Protein levels across nine stages of mouse spermatogenesis, from undifferentiated spermatogonia to round spermatids (1 to 242 of 6555)

Male germ cells were isolated from mouse testis at nine successive stages of spermatogenesis. The stages run from undifferentiated type A spermatogonia through the substages of meiotic prophase I (leptotene, zygotene, early, mid and late pachytene, early and late diplotene) to haploid round spermatids. Each population's whole-cell proteome was measured by label-free mass spectrometry, so the profile follows how germ-cell proteins rise and fall as cells enter meiosis and begin to build sperm.

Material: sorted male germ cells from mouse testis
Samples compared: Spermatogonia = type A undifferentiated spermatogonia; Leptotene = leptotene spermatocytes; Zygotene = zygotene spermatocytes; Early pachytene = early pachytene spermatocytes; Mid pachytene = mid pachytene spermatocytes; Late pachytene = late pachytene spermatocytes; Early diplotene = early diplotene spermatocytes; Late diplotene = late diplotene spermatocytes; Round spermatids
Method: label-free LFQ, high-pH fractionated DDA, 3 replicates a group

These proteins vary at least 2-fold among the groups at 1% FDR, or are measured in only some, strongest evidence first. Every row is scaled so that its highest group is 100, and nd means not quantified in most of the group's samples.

gene	name	Spermatogonia	Leptotene	Zygotene	Early pachytene	Mid pachytene	Late pachytene	Early diplotene	Late diplotene	Round spermatids
Rsph1	Radial spoke head 1 homolog	<1	<1	2	12	47	71	92	98	100
Fbp1	Fructose-1,6-bisphosphatase 1	<1	<1	<1	<1	25	55	75	100	54
Sycp2	Synaptonemal complex protein 2	<1	10	86	100	83	84	89	98	40
Ldhc	L-lactate dehydrogenase C chain	<1	2	4	4	27	47	71	90	100
Acsl6	Long-chain-fatty-acid--CoA ligase 6	<1	<1	1	4	15	37	53	100	99
Efhc1	EF-hand domain-containing protein 1	<1	<1	<1	<1	8	32	37	58	100
Tdrd6	Tudor domain-containing protein 6	<1	<1	<1	<1	3	16	51	94	100
Hsf5	Heat shock factor protein 5	<1	<1	<1	12	57	70	87	100	70
Dnah17	Dynein axonemal heavy chain 17	<1	<1	<1	<1	7	34	59	86	100
Tekt4	Tektin-4	nd	nd	<1	<1	<1	2	2	19	100
Crybg3	Beta/gamma crystallin domain-containing protein 3	<1	2	1	<1	15	53	80	100	81
Piwil1	Piwi-like protein 1	<1	1	<1	3	31	59	80	100	75
Ccdc39	Coiled-coil domain-containing protein 39	<1	nd	<1	<1	17	32	49	100	81
Sox30	Transcription factor SOX-30	<1	<1	4	24	57	68	100	85	87
Lrrc23	Leucine-rich repeat-containing protein 23	<1	<1	<1	<1	10	45	53	91	100
Dpep3	Dipeptidase 3	<1	28	88	100	55	42	40	50	45
Lcp1	Plastin-2	100	6	3	3	<1	<1	<1	<1	<1
Sptbn1	Spectrin beta chain, non-erythrocytic 1	100	48	37	28	8	2	<1	3	27
Cfap52	Cilia- and flagella-associated protein 52	<1	<1	<1	<1	19	44	68	79	100
Dnali1	Axonemal dynein light intermediate polypeptide 1	<1	nd	<1	<1	10	32	60	85	100
Esrp1	Epithelial splicing regulatory protein 1	100	22	22	24	47	54	59	49	<1
Adam32	Disintegrin and metalloproteinase domain-containing protein 32	<1	<1	<1	<1	14	44	77	93	100
Spag16	Sperm-associated antigen 16 protein	<1	<1	<1	<1	14	48	81	92	100
Mgat4d	Alpha-1,3-mannosyl-glycoprotein 4-beta-N-acetylglucosaminyltransferase-like protein MGAT4D	nd	<1	<1	2	31	59	66	100	66
Slc2a3	Solute carrier family 2, facilitated glucose transporter member 3	<1	2	3	5	12	24	51	100	87
Tex101	Testis-expressed protein 101	<1	13	94	100	85	45	18	27	31
Iqcd	Dynein regulatory complex protein 10	<1	nd	<1	<1	38	67	92	100	75
Clgn	Calmegin	<1	3	5	13	34	64	78	100	94
Sh3gl3	Endophilin-A3	<1	1	1	4	14	56	79	100	90
Q9D9C7	Uncharacterized protein C3orf62 homolog	<1	<1	2	19	68	75	87	100	28
Drc1	Dynein regulatory complex protein 1	<1	<1	<1	<1	3	24	44	59	100
Cct6b	T-complex protein 1 subunit zeta-2	<1	<1	<1	<1	10	18	40	100	78
Lrrc46	Leucine-rich repeat-containing protein 46	<1	1	<1	2	22	44	54	65	100
Sycp3	Synaptonemal complex protein 3	<1	13	77	100	68	62	62	79	30
Kif9	Kinesin-like protein KIF9	<1	nd	nd	<1	2	12	22	59	100
Tagln2	Transgelin-2	100	8	5	5	2	<1	<1	<1	2
Cfap36	Cilia- and flagella-associated protein 36	1	3	4	9	23	37	46	68	100
Ero1b	ERO1-like protein beta	<1	13	71	72	52	93	90	100	94
Ttc12	Tetratricopeptide repeat protein 12	<1	<1	<1	3	42	52	98	100	81
Actl7b	Actin-like protein 7B	nd	<1	<1	<1	3	5	8	14	100
Cat	Catalase	100	73	39	30	4	<1	<1	<1	12
Tekt1	Tektin-1	<1	nd	nd	3	17	29	54	100	97
Baz1a	Bromodomain adjacent to zinc finger domain protein 1A	1	9	9	5	17	47	88	100	46
Cers3	Ceramide synthase 3	nd	<1	3	23	76	100	73	50	35
Galnt3	Polypeptide N-acetylgalactosaminyltransferase 3	3	<1	<1	<1	2	26	38	100	84
Pbp2	Phosphatidylethanolamine-binding protein 2	nd	<1	<1	<1	4	11	45	94	100
Jarid2	Protein Jumonji	41	35	84	100	23	3	<1	nd	1
Gstt3	Glutathione S-transferase theta-3	<1	<1	<1	<1	10	24	61	85	100
Crat	Carnitine O-acetyltransferase	2	4	6	11	21	31	63	100	90
Mcam	Cell surface glycoprotein MUC18	100	56	77	55	6	<1	<1	<1	<1
Tesmin	Tesmin	<1	<1	9	28	90	100	46	39	39
Pdha2	Pyruvate dehydrogenase E1 component subunit alpha, testis-specific form, mitochondrial	2	2	4	14	43	62	91	100	72
Ubtf	Nucleolar transcription factor 1	100	59	60	33	5	<1	<1	<1	3
Armc3	Armadillo repeat-containing protein 3	<1	nd	<1	<1	10	16	24	40	100
Usp3	Ubiquitin carboxyl-terminal hydrolase 3	53	47	100	59	12	5	<1	<1	5
Fn1	Fibronectin	<1	40	56	100	29	11	8	29	79
Adam2	Disintegrin and metalloproteinase domain-containing protein 2	nd	<1	2	9	27	47	71	94	100
Ugt8	2-hydroxyacylsphingosine 1-beta-galactosyltransferase	<1	31	100	46	<1	nd	nd	nd	1
Nup210l	Nuclear pore membrane glycoprotein 210-like	<1	<1	5	6	14	32	62	99	100
Acyp1	Acylphosphatase-1	1	2	4	6	30	45	96	96	100
Tdrd1	Tudor domain-containing protein 1	9	5	2	16	77	98	100	78	48
Dmrt1	Doublesex- and mab-3-related transcription factor 1	100	35	3	5	1	nd	<1	nd	1
Serpinh1	Serpin H1	100	2	1	2	<1	<1	<1	<1	1
Pfkp	ATP-dependent 6-phosphofructokinase, platelet type	8	1	3	2	2	13	36	63	100
Asrgl1	Isoaspartyl peptidase/L-asparaginase	2	2	3	6	31	59	73	88	100
Meig1	Meiosis-expressed gene 1 protein	nd	1	4	26	92	100	84	60	74
Oga	Protein O-GlcNAcase	100	47	26	25	3	1	<1	<1	2
Zmynd10	Zinc finger MYND domain-containing protein 10	nd	<1	<1	5	36	78	100	99	96
Dnah8	Dynein axonemal heavy chain 8	<1	<1	1	1	28	57	94	88	100
Riox2	Ribosomal oxygenase 2	92	100	33	23	12	3	<1	<1	4
Acrv1	Acrosomal protein SP-10	<1	nd	nd	nd	<1	<1	<1	<1	100
Tkfc	Triokinase/FMN cyclase	3	4	4	9	49	58	91	100	88
Tsga8	Testis-specific gene A8 protein	nd	<1	nd	nd	nd	<1	1	2	100
Dnai1	Dynein axonemal intermediate chain 1	<1	<1	<1	1	19	29	12	58	100
Plin3	Perilipin-3	100	14	5	4	2	<1	<1	<1	3
Ctsb	Cathepsin B	100	50	29	24	6	2	2	<1	3
Dnaaf1	Dynein axonemal assembly factor 1	nd	<1	2	3	22	46	59	77	100
Nudt18	8-oxo-dGDP phosphatase NUDT18	nd	<1	2	3	6	20	40	59	100
Ehmt1	Histone-lysine N-methyltransferase EHMT1	75	100	22	18	2	<1	<1	<1	1
Acr	Acrosin	nd	<1	<1	3	9	12	17	23	100
Cfap251	Cilia- and flagella-associated protein 251	nd	nd	<1	<1	11	33	100	35	40
Msn	Moesin	100	6	3	3	<1	<1	<1	2	<1
Actn1	Alpha-actinin-1	100	8	4	4	<1	<1	<1	<1	2
Nherf1	Na(+)/H(+) exchange regulatory cofactor NHE-RF1	100	3	2	7	4	<1	<1	<1	26
Hk2	Hexokinase-2	100	7	4	7	1	<1	<1	<1	2
Catsperb	Cation channel sperm-associated auxiliary subunit beta	nd	nd	<1	<1	1	30	57	100	88
Idh2	Isocitrate dehydrogenase [NADP], mitochondrial	100	3	1	1	<1	nd	<1	<1	2
Ssh2	Protein phosphatase Slingshot homolog 2	2	5	6	8	25	49	75	100	66
Zcwpw1	Zinc finger CW-type PWWP domain protein 1	<1	79	100	56	4	<1	nd	<1	2
Rrm2	Ribonucleoside-diphosphate reductase subunit M2	20	100	31	6	<1	<1	<1	1	1
Ropn1l	Ropporin-1-like protein	<1	<1	3	7	37	65	60	78	100
Glb1l3	Beta-galactosidase-1-like protein 3	<1	<1	38	100	35	2	<1	nd	2
Cep72	Centrosomal protein of 72 kDa	3	6	11	22	68	92	97	100	82
Anxa5	Annexin A5	100	6	3	4	2	<1	<1	<1	3
Dync2h1	Cytoplasmic dynein 2 heavy chain 1	4	3	6	13	53	78	97	100	77
Capg	Macrophage-capping protein	100	6	5	5	2	2	1	1	2
Adad1	Adenosine deaminase domain-containing protein 1	3	5	19	25	45	69	72	74	100
Shcbp1l	Testicular spindle-associated protein SHCBP1L	<1	<1	<1	<1	13	51	91	100	78
Flnc	Filamin-C	100	<1	<1	<1	<1	<1	<1	<1	<1
Aldh2	Aldehyde dehydrogenase, mitochondrial	100	14	10	11	5	1	3	3	10
Rbm3	RNA-binding protein 3	100	77	14	21	10	2	<1	1	8
Pcca	Propionyl-CoA carboxylase alpha chain, mitochondrial	13	<1	6	19	62	82	97	100	73
Psma8	Proteasome subunit alpha type-8	4	2	8	33	84	71	82	98	100
Armt1	Damage-control phosphatase ARMT1	3	4	5	12	56	70	84	100	89
Cfap161	Cilia- and flagella-associated protein 161	nd	1	1	<1	7	30	50	96	100
Cetn1	Centrin-1	<1	<1	<1	5	38	53	60	100	100
Odad2	Outer dynein arm-docking complex subunit 2	<1	<1	<1	<1	3	35	52	86	100
Tpd52	Tumor protein D52	100	19	15	9	1	<1	<1	<1	2
Dynlt2b	Dynein light chain Tctex-type protein 2B	<1	nd	1	7	30	45	45	100	82
Hells	Lymphocyte-specific helicase	79	100	90	28	12	6	3	2	11
Pde1c	Dual specificity calcium/calmodulin-dependent 3',5'-cyclic nucleotide phosphodiesterase 1C	<1	<1	<1	4	36	45	58	84	100
Spink2	Serine protease inhibitor Kazal-type 2	nd	nd	<1	1	3	12	8	47	100
Myo1b	Unconventional myosin-Ib	78	100	66	37	5	2	<1	nd	<1
Tdrd5	Tudor domain-containing protein 5	3	<1	<1	17	82	100	94	77	39
Ift122	Intraflagellar transport protein 122 homolog	4	5	10	19	59	89	100	97	92
Cimip4	Ciliary microtubule inner protein 4	<1	36	7	<1	<1	<1	nd	<1	100
Elapor1	Endosome/lysosome-associated apoptosis and autophagy regulator 1	nd	<1	3	nd	4	12	35	56	100
Ercc6l	DNA excision repair protein ERCC-6-like	100	35	23	16	2	<1	nd	nd	<1
Tcp11	T-complex protein 11	<1	<1	<1	3	28	65	52	65	100
Anxa6	Annexin A6	100	4	2	3	2	1	<1	1	4
Usp26	Ubiquitin carboxyl-terminal hydrolase 26	100	95	79	61	23	8	2	<1	6
Ttc21b	Tetratricopeptide repeat protein 21B	4	4	4	12	63	86	94	100	78
Tkt	Transketolase	100	10	8	8	5	3	4	3	6
Sycp1	Synaptonemal complex protein 1	3	21	66	100	80	51	29	12	20
Hspa4l	Heat shock 70 kDa protein 4L	4	8	11	15	46	58	74	82	100
Dync2li1	Cytoplasmic dynein 2 light intermediate chain 1	4	2	7	26	67	76	100	87	84
Lmf1	Lipase maturation factor 1	<1	nd	<1	<1	7	25	32	77	100
Ccdc13	Coiled-coil domain-containing protein 13	<1	nd	<1	4	34	56	100	70	72
Mybl1	Myb-related protein A	<1	<1	11	23	31	75	100	96	38
Glul	Glutamine synthetase	100	27	4	6	<1	<1	<1	<1	3
Dpysl2	Dihydropyrimidinase-related protein 2	100	6	4	4	2	<1	<1	<1	5
Akap3	A-kinase anchor protein 3	nd	<1	6	<1	<1	nd	<1	<1	100
Mllt10	Protein AF-10	2	8	10	18	38	51	87	100	66
Znf800	Zinc finger protein 800	<1	8	46	49	52	53	50	100	36
Sdr39u1	Epimerase family protein SDR39U1	4	2	4	13	53	82	97	100	69
Wdr35	WD repeat-containing protein 35	4	5	6	13	69	87	86	100	88
Nab2	NGFI-A-binding protein 2	100	nd	<1	1	<1	<1	<1	2	<1
Dnaaf6	Dynein axonemal assembly factor 6	nd	nd	<1	<1	1	27	100	42	57
Ddx3x	ATP-dependent RNA helicase DDX3X	100	8	8	7	2	1	<1	nd	2
Dmrtc2	Doublesex- and mab-3-related transcription factor C2	nd	<1	<1	17	84	100	89	49	33
Tekt2	Tektin-2	nd	nd	nd	<1	1	4	11	16	100
Sptan1	Spectrin alpha chain, non-erythrocytic 1	100	60	38	27	8	4	3	3	18
Dynlt2	Dynein light chain Tctex-type protein 2	<1	<1	<1	<1	10	28	56	61	100
Spa17	Sperm surface protein Sp17	2	1	4	11	42	63	28	71	100
Ankrd45	Ankyrin repeat domain-containing protein 45	nd	nd	<1	4	33	45	57	100	81
Pycard	Apoptosis-associated speck-like protein containing a CARD	100	4	4	3	<1	<1	<1	nd	<1
Ppp3cc	Serine/threonine-protein phosphatase 2B catalytic subunit gamma isoform	<1	3	5	3	9	31	42	63	100
Odf2	Outer dense fiber protein 2	1	24	13	30	33	39	53	100	77
Phldb1	Pleckstrin homology-like domain family B member 1	100	4	<1	<1	<1	<1	4	<1	8
Eif4a2	Eukaryotic initiation factor 4A-II	4	8	12	31	64	77	94	100	83
Dnaaf2	Protein kintoun	1	3	1	7	44	62	83	100	65
Tprn	Taperin	<1	<1	<1	nd	<1	11	58	72	100
Sugp2	SURP and G-patch domain-containing protein 2	6	4	15	40	81	96	89	100	93
Adi1	Acireductone dioxygenase	45	100	55	39	11	7	2	1	5
Ldha	L-lactate dehydrogenase A chain	29	3	4	5	22	51	73	89	100
Iftap	Intraflagellar transport-associated protein	2	9	17	22	64	76	72	80	100
Ptpdc1	Protein tyrosine phosphatase domain-containing protein 1	3	4	10	11	35	67	84	100	86
Pdlim5	PDZ and LIM domain protein 5	19	76	100	52	6	2	<1	<1	5
Pex11g	Peroxisomal membrane protein 11C	2	1	5	19	40	45	68	48	100
Tekt3	Tektin-3	nd	1	1	<1	<1	6	48	88	100
Arl3	ADP-ribosylation factor-like protein 3	4	4	4	9	27	33	68	73	100
Tex22	Testis-expressed protein 22	nd	nd	<1	<1	<1	13	42	77	100
Rnaset2b/Rnaset2a	Ribonuclease T2-B	19	24	100	98	29	13	5	2	6
Tktl2	Transketolase-like protein 2	8	5	8	30	90	99	100	85	96
Pfkm	ATP-dependent 6-phosphofructokinase, muscle type	25	3	5	5	7	18	42	86	100
Dpysl3	Dihydropyrimidinase-related protein 3	100	33	26	27	3	1	<1	1	94
Q9D454	Uncharacterized protein CXorf49 homolog	<1	3	2	<1	26	37	47	100	70
Pdhb	Pyruvate dehydrogenase E1 component subunit beta, mitochondrial	8	3	6	16	36	59	86	100	81
Pcdh15	Protocadherin-15	<1	18	<1	<1	5	57	100	19	15
Cracd	Capping protein-inhibiting regulator of actin dynamics	<1	<1	<1	<1	15	41	13	48	100
Ndufa4	Cytochrome c oxidase subunit NDUFA4	100	38	58	65	20	7	<1	<1	9
Fbxw5	F-box/WD repeat-containing protein 5	<1	<1	nd	2	21	33	73	100	85
Kctd19	BTB/POZ domain-containing protein KCTD19	<1	<1	8	43	83	97	83	97	100
Mpi	Mannose-6-phosphate isomerase	6	4	3	6	30	43	51	89	100
Nmes1	Normal mucosa of esophagus-specific gene 1 protein	2	2	4	17	41	69	100	87	83
Aldoa	Fructose-bisphosphate aldolase A	100	24	16	13	7	5	5	4	9
Akap13	A-kinase anchor protein 13	100	74	61	23	8	6	<1	<1	2
Radx	RPA-related protein RADX	28	100	34	8	<1	<1	<1	<1	1
Smarcad1	SWI/SNF-related matrix-associated actin-dependent regulator of chromatin subfamily A containing DEAD/H box 1	81	29	100	75	30	14	5	<1	7
Znf541	Zinc finger protein 541	<1	3	14	33	40	45	51	100	75
Crem	cAMP-responsive element modulator	<1	<1	2	9	22	32	18	25	100
Art3	Ecto-ADP-ribosyltransferase 3	nd	<1	4	12	26	34	26	96	100
Rsph9	Radial spoke head protein 9 homolog	<1	<1	<1	<1	4	12	29	16	100
Snx12	Sorting nexin-12	97	100	51	30	9	5	3	2	11
Tyms	Thymidylate synthase	100	61	19	14	2	1	1	1	2
Orc1	Origin recognition complex subunit 1	81	100	<1	8	2	2	<1	<1	2
Sh3bp1	SH3 domain-binding protein 1	100	5	2	<1	<1	<1	<1	<1	nd
Zpbp	Zona pellucida-binding protein 1	nd	2	2	4	2	3	5	8	100
Arid2	AT-rich interactive domain-containing protein 2	17	3	17	37	54	67	93	100	72
Phgdh	D-3-phosphoglycerate dehydrogenase	100	21	12	11	6	4	4	3	6
Cetn4	Centrin-4	<1	<1	2	3	10	21	33	80	100
Irgc	Interferon-inducible GTPase 5	nd	<1	3	2	<1	nd	nd	<1	100
Itpr3	Inositol 1,4,5-trisphosphate-gated calcium channel ITPR3	100	30	32	31	1	<1	<1	<1	<1
Atm	Serine-protein kinase ATM	23	100	89	45	13	8	4	1	7
Dock5	Dedicator of cytokinesis protein 5	100	28	23	9	<1	<1	nd	1	<1
Aldh1a2	Retinal dehydrogenase 2	5	17	29	30	55	68	87	96	100
Znf608	Zinc finger protein 608	nd	<1	<1	<1	41	58	100	98	50
Pnma1	Paraneoplastic antigen Ma1 homolog	nd	nd	<1	2	48	74	97	100	83
Pls3	Plastin-3	100	43	18	12	7	3	3	2	5
Acsbg1	Long-chain-fatty-acid--CoA ligase ACSBG1	100	46	29	42	8	<1	5	4	30
Psat1	Phosphoserine aminotransferase	100	93	66	49	20	11	9	4	15
H1-5	Histone H1.5	100	5	10	9	4	3	4	3	6
Fank1	Fibronectin type 3 and ankyrin repeat domains 1 protein	<1	<1	<1	4	15	33	42	75	100
Acaa2	3-ketoacyl-CoA thiolase, mitochondrial	100	10	11	10	4	2	2	2	7
Sh3d19	SH3 domain-containing protein 19	24	2	nd	<1	42	26	100	35	27
Ift140	Intraflagellar transport protein 140 homolog	7	7	6	10	58	80	92	100	97
Lancl2	LanC-like protein 2	9	4	7	10	38	46	58	86	100
Fmnl3	Formin-like protein 3	46	42	100	28	<1	<1	nd	1	4
Rcn3	Reticulocalbin-3	100	<1	<1	<1	<1	nd	nd	<1	<1
Tead1	Transcriptional enhancer factor TEF-1	<1	nd	<1	<1	nd	100	nd	nd	<1
Meiob	Meiosis-specific with OB domain-containing protein	nd	<1	100	99	35	3	<1	nd	2
Pygl	Glycogen phosphorylase, liver form	100	4	3	4	<1	<1	<1	<1	<1
Exd1	piRNA biogenesis protein EXD1	7	nd	<1	8	53	58	100	68	28
Enah	Protein enabled homolog	100	56	38	28	11	1	nd	<1	46
Rbmyf9/Rbmy	RNA-binding motif protein, Y chromosome, family 9	100	80	73	45	6	1	1	2	4
Boll	Protein boule-like	2	7	3	8	28	48	100	57	49
Ptbp2	Polypyrimidine tract-binding protein 2	5	10	11	15	46	63	71	100	80
Efcab6	EF-hand calcium-binding domain-containing protein 6	<1	nd	nd	<1	<1	7	21	77	100
Setx	Probable helicase senataxin	11	6	24	76	100	91	73	54	41
Utp14a	U3 small nucleolar RNA-associated protein 14 homolog A	76	100	34	35	6	<1	<1	<1	1
Map7d1	MAP7 domain-containing protein 1	100	53	30	43	30	14	6	<1	3
Emd	Emerin	100	84	92	64	9	5	2	<1	8
Ddx25	ATP-dependent RNA helicase DDX25	5	7	6	9	30	46	72	81	100
Myo18a	Unconventional myosin-XVIIIa	100	21	14	12	1	6	14	23	33
Ckb	Creatine kinase B-type	100	14	4	4	<1	<1	nd	<1	2
Suclg2	Succinate--CoA ligase [GDP-forming] subunit beta, mitochondrial	100	12	19	16	10	5	4	2	9
Tuba1a	Tubulin alpha-1A chain	100	14	14	11	3	2	3	3	7
Cgn	Cingulin	30	100	24	17	<1	<1	<1	<1	7
Plod1	Procollagen-lysine,2-oxoglutarate 5-dioxygenase 1	66	100	19	5	<1	nd	<1	<1	<1
Gsn	Gelsolin	100	6	1	4	<1	<1	<1	<1	<1
Cul4b	Cullin-4B	100	63	69	53	18	8	4	3	30
Rbbp7	Histone-binding protein RBBP7	78	100	18	11	3	<1	<1	<1	3
Spata20	Spermatogenesis-associated protein 20	<1	1	7	18	1	<1	<1	4	100
Ift43	Intraflagellar transport protein 43 homolog	<1	2	3	12	62	84	100	86	95
Ecm1	Extracellular matrix protein 1	<1	28	57	100	21	6	4	10	41
Rsph6a	Radial spoke head protein 6 homolog A	<1	nd	<1	<1	1	14	36	85	100
Sh3bgrl	Adapter Sh3bgrl	100	6	5	6	3	1	1	1	4
Hmces	Abasic site processing protein HMCES	38	100	96	75	27	9	5	2	11
Flnb	Filamin-B	100	39	30	20	7	4	1	2	14
Tdrd7	Tudor domain-containing protein 7	6	7	12	12	19	26	46	91	100
Nphp1	Nephrocystin-1	<1	1	7	19	39	35	36	35	100
Nol10	Nucleolar protein 10	45	100	80	39	15	16	4	1	1

Synaptonemal complex and meiotic prophase proteins such as Sycp2, Six6os1 and Tex101 are near zero in spermatogonia and peak around zygotene to early pachytene. Axonemal and flagellar components (Rsph1, Dnah17, Spag16, Drc1, Cfap52) and the sperm-specific lactate dehydrogenase Ldhc climb from mid pachytene and are highest in late diplotene cells or round spermatids, consistent with the sperm tail being prepared before meiosis ends. Each stage appears to come from a single sorted preparation measured repeatedly, so small differences between adjacent stages may partly reflect sorting purity.